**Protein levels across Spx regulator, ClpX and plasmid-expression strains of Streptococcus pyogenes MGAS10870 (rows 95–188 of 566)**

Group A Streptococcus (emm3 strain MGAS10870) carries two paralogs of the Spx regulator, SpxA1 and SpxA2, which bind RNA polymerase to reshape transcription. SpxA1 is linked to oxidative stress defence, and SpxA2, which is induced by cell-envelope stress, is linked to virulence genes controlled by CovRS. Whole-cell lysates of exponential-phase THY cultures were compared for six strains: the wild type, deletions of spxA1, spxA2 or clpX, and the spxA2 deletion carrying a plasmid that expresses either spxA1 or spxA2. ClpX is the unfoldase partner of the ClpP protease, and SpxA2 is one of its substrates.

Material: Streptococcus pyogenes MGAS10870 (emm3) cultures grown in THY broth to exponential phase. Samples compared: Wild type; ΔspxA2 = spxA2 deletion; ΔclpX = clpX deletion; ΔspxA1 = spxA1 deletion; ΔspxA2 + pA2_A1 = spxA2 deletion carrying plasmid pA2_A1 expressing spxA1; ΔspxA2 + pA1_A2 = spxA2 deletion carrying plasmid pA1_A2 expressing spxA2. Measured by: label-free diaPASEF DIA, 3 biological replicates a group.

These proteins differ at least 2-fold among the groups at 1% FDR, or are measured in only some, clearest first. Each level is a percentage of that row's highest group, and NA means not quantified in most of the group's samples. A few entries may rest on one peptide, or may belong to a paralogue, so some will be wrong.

| gene | protein | Wild type | ΔspxA2 | ΔclpX | ΔspxA1 | ΔspxA2 + pA2_A1 | ΔspxA2 + pA1_A2 |
| --- | --- | --- | --- | --- | --- | --- | --- |
| SpyM3_0363 | Putative sugar transferase | 51 | 100 | 21 | 53 | 83 | 82 |
| folE | GTP cyclohydrolase 1 | 41 | 25 | 100 | 59 | 29 | 31 |
| dppD | Nickel import system ATP-binding protein NikD | 100 | 35 | 47 | 70 | 26 | 30 |
| pepC | Aminopeptidase | 59 | 36 | 100 | 62 | 26 | 29 |
| polA.1 | DNA polymerase I | 57 | 30 | 100 | 63 | 27 | 28 |
| scrA | PTS system sucrose-specific EIIBCA component | 42 | 59 | 23 | 64 | 100 | 43 |
| SpyM3_0104 | Protein F2 like fibronectin-binding protein | 100 | 53 | 45 | 17 | 25 | 99 |
| purE | N5-carboxyaminoimidazole ribonucleotide mutase | 32 | 60 | 13 | 52 | 100 | 42 |
| SpyM3_0899 | Alkaline shock response membrane anchor protein AmaP | 58 | 31 | 100 | 59 | 24 | 30 |
| SpyM3_0129 | Streptococcal NAD glycohydrolase inhibitor | 39 | 82 | 24 | 48 | 100 | 64 |
| hutG | Formimidoylglutamase | 24 | 100 | 18 | 40 | 61 | 63 |
| SpyM3_0824 | Putative methylmalonyl-CoA decarboxylase gamma-subunit | 27 | 51 | 10 | 11 | 62 | 100 |
| SpyM3_1258 | Phage protein | 43 | 16 | 100 | 33 | 39 | 27 |
| SpyM3_0360 | Putative NAD(P)H-flavin oxidoreductase | 71 | 30 | 100 | 67 | 27 | 25 |
| SpyM3_1039 | GAF domain-containing protein | 81 | 37 | 100 | 44 | 20 | 37 |
| SpyM3_1626 | Band 7 domain-containing protein | 60 | 29 | 100 | 50 | 40 | 32 |
| hylP.1 | Hyaluronidase-phage-associated | 19 | 17 | 100 | 40 | 21 | 45 |
| uvrB | UvrABC system protein B | 64 | 31 | 100 | 62 | 21 | 32 |
| SpyM3_1493 | Putative esterase | 67 | 69 | 20 | 41 | 74 | 100 |
| SpyM3_0796 | FAD:protein FMN transferase | 38 | 100 | 16 | 49 | 80 | 54 |
| SpyM3_1723 | UPF0337 protein SpyM3_1723 | 51 | 13 | 100 | 27 | 17 | 48 |
| SpyM3_0213 | Putative DD-carboxypeptidase | 47 | 90 | 29 | 65 | 98 | 100 |
| SpyM3_1434 | Portal protein | 31 | 24 | 100 | 54 | 23 | 72 |
| hup | DNA-binding protein HU | 43 | 31 | 100 | 64 | 53 | 23 |
| opuABC | Putative glycine-betaine binding permease protein | 100 | 26 | 54 | 49 | 28 | 33 |
| SpyM3_0169 | HTH DNA-binding protein | 45 | 16 | 100 | 32 | 30 | 23 |
| ahpC | Alkyl hydroperoxide reductase C | 42 | 47 | 100 | 43 | 43 | 26 |
| lacG | 6-phospho-beta-galactosidase | 40 | 81 | 26 | 43 | 63 | 100 |
| fhuD.2 | High-affinity heme uptake system protein IsdE | 90 | 87 | 24 | 73 | 100 | 99 |
| SpyM3_0797 | Probable tautomerase SpyM3_0797 | 68 | 64 | 18 | 29 | 77 | 100 |
| SpyM3_0349 | Helicase HerA-like C-terminal domain-containing protein | 40 | 21 | 100 | 41 | 20 | 30 |
| SpyM3_0860 | BPL/LPL catalytic domain-containing protein | 100 | 62 | 58 | 20 | 22 | 83 |
| SpyM3_0124 | Membrane associated protein | 50 | 22 | 100 | 50 | 25 | 24 |
| SpyM3_0908 | Putative amino acid ABC transporter (Permease protein) | 80 | 100 | 13 | 25 | 87 | 63 |
| SpyM3_0492 | Putative transcriptional regulator | 33 | 24 | 100 | 43 | 24 | 24 |
| SpyM3_0316 | Uncharacterized protein | 100 | 64 | 26 | 19 | 16 | 58 |
| SpyM3_1636 | UPF0340 protein SpyM3_1636 | 43 | 32 | 100 | 62 | 38 | 30 |
| folK | 2-amino-4-hydroxy-6-hydroxymethyldihydropteridine pyrophosphokinase | 61 | 29 | 100 | 53 | 26 | 47 |
| SpyM3_0959 | Uncharacterized protein | NA | NA | 100 | NA | 13 | NA |
| dppE | Putative dipeptide ABC transporter, ATP-binding protein | 100 | 33 | 65 | 80 | 35 | 35 |
| SpyM3_0307 | Uncharacterized protein | 96 | 76 | 25 | 57 | 62 | 100 |
| SpyM3_0857 | Putative glycine cleavage system H protein | 56 | 44 | 89 | 13 | 31 | 100 |
| exoA | Exodeoxyribonuclease | 86 | 38 | 100 | 61 | 27 | 37 |
| trpS | Tryptophan--tRNA ligase | 68 | 100 | 25 | 63 | 93 | 70 |
| trmFO | Methylenetetrahydrofolate--tRNA-(uracil-5-)-methyltransferase TrmFO | 70 | 90 | 27 | 76 | 100 | 82 |
| pyk | Pyruvate kinase | 28 | 50 | 56 | 79 | 100 | 41 |
| rsuA | Pseudouridine synthase | 55 | 79 | 27 | 76 | 100 | 80 |
| SpyM3_0428 | Glutathione peroxidase | 82 | 31 | 100 | 53 | 25 | 32 |
| SpyM3_0105 | Uncharacterized protein | 100 | 36 | 40 | 17 | 15 | 45 |
| ftsH | ATP-dependent zinc metalloprotease FtsH | 60 | 77 | 33 | 58 | 100 | 85 |
| nrdE.1 | Ribonucleoside-diphosphate reductase | 69 | 35 | 100 | 58 | 24 | 36 |
| sunL | 16S rRNA (cytosine(967)-C(5))-methyltransferase | 75 | 96 | 30 | 76 | 100 | 81 |
| dexB | Glucan 1,6-alpha-glucosidase | 55 | 27 | 100 | 58 | 30 | 38 |
| smc | Chromosome partition protein Smc | 72 | 27 | 100 | 58 | 33 | 44 |
| SpyM3_0257 | acylphosphatase | 100 | 30 | 57 | 20 | 15 | 65 |
| sla | Streptococcal phospholipase A2-phage-associated | 92 | 100 | 13 | 19 | 27 | 63 |
| SpyM3_0729 | DUF7365 domain-containing protein | 17 | 13 | 100 | 38 | 24 | 27 |
| SpyM3_1262 | Uncharacterized protein | 58 | NA | 100 | 10 | 42 | 33 |
| pbp2A | Penicillin-binding protein 2a | 53 | 27 | 100 | 51 | 24 | 36 |
| sodA | Superoxide dismutase [Mn] | 91 | 100 | 87 | 22 | 64 | 78 |
| xseB | Exodeoxyribonuclease 7 small subunit | 100 | 14 | 26 | 7 | 15 | 40 |
| SpyM3_1547 | Uncharacterized protein | 52 | 98 | 37 | 79 | 100 | 85 |
| pepO | Putative endopeptidase O | 70 | 33 | 100 | 86 | 35 | 35 |
| gor | Putative glutathione reductase | 78 | 42 | 100 | 69 | 34 | 33 |
| SpyM3_0811 | Putative sortase | 100 | 60 | 37 | 21 | 36 | 83 |
| SpyM3_0903 | Putative amino acid symporter | 100 | 17 | 16 | 30 | 23 | 18 |
| SpyM3_0633 | DUF3042 domain-containing protein | 52 | 24 | 100 | 64 | 29 | 42 |
| SpyM3_0898 | Small integral membrane protein | 38 | 17 | 100 | 67 | 41 | 19 |
| folC.1 | tetrahydrofolate synthase | 28 | 38 | 100 | 56 | 29 | 29 |
| SpyM3_1469 | PepSY domain-containing protein | 100 | 67 | 52 | 17 | 43 | 76 |
| SpyM3_1614 | Putative transcriptional regulator (GntR family) | 47 | 18 | 100 | 48 | 27 | 25 |
| polA.2 | DNA-directed DNA polymerase | 77 | 15 | 100 | 39 | 43 | 84 |
| SpyM3_1212 | Phage protein | 65 | 24 | 100 | 39 | 24 | 37 |
| SpyM3_1272 | HTH cro/C1-type domain-containing protein | 65 | 32 | 100 | 55 | 26 | 33 |
| grab | Protein G-related alpha 2M-bindingprotein | 70 | 45 | 25 | 28 | 56 | 100 |
| SpyM3_1423 | Phage protein | 66 | 25 | 100 | 39 | 23 | 52 |
| SpyM3_0194 | DNA recombination protein | 56 | 34 | 100 | 65 | 39 | 40 |
| SpyM3_1227 | Phage protein | 32 | 27 | 70 | 100 | 50 | 66 |
| lacD2 | Tagatose 1,6-diphosphate aldolase 2 | 39 | 87 | 35 | 63 | 95 | 100 |
| addA | ATP-dependent helicase/nuclease subunit A | 49 | 31 | 100 | 64 | 32 | 31 |
| coaA | Pantothenate kinase | 64 | 27 | 100 | 56 | 27 | 40 |
| SpyM3_1799 | Putative arsenate reductase | 51 | NA | 100 | 37 | NA | 21 |
| SpyM3_1107 | Putative structural protein-phage-associated | 100 | NA | NA | 24 | 11 | 16 |
| SpyM3_1737 | ABC transporter | 59 | 65 | 30 | 27 | 100 | 72 |
| SpyM3_0751 | Putative dipeptidase | 47 | 35 | 100 | 50 | 33 | 23 |
| pabP | Putative para-aminobenzoate synthetase | 66 | 29 | 100 | 64 | 22 | 31 |
| opuAA | Quaternary amine transport ATP-binding protein | 100 | 40 | 54 | 59 | 37 | 33 |
| SpyM3_0827 | Putative transcriptional regulator (GntR family) | 37 | 82 | 22 | 53 | 100 | 55 |
| SpyM3_0364 | Putative sugar transferase | 31 | 100 | 21 | 29 | 55 | 100 |
| gloA | Aldoketomutase | 41 | 26 | 100 | 55 | 31 | 26 |
| trx.2 | Thioredoxin | 52 | 19 | 100 | 31 | 16 | 28 |
| SpyM3_0741 | PTS EIIA type-4 domain-containing protein | 100 | 23 | 21 | 14 | 18 | 97 |
| pepDA | Probable dipeptidase A | 43 | 69 | 32 | 51 | 100 | 44 |
| hasC2 | UTP--glucose-1-phosphate uridylyltransferase 2 | 55 | 17 | 100 | 46 | 26 | 30 |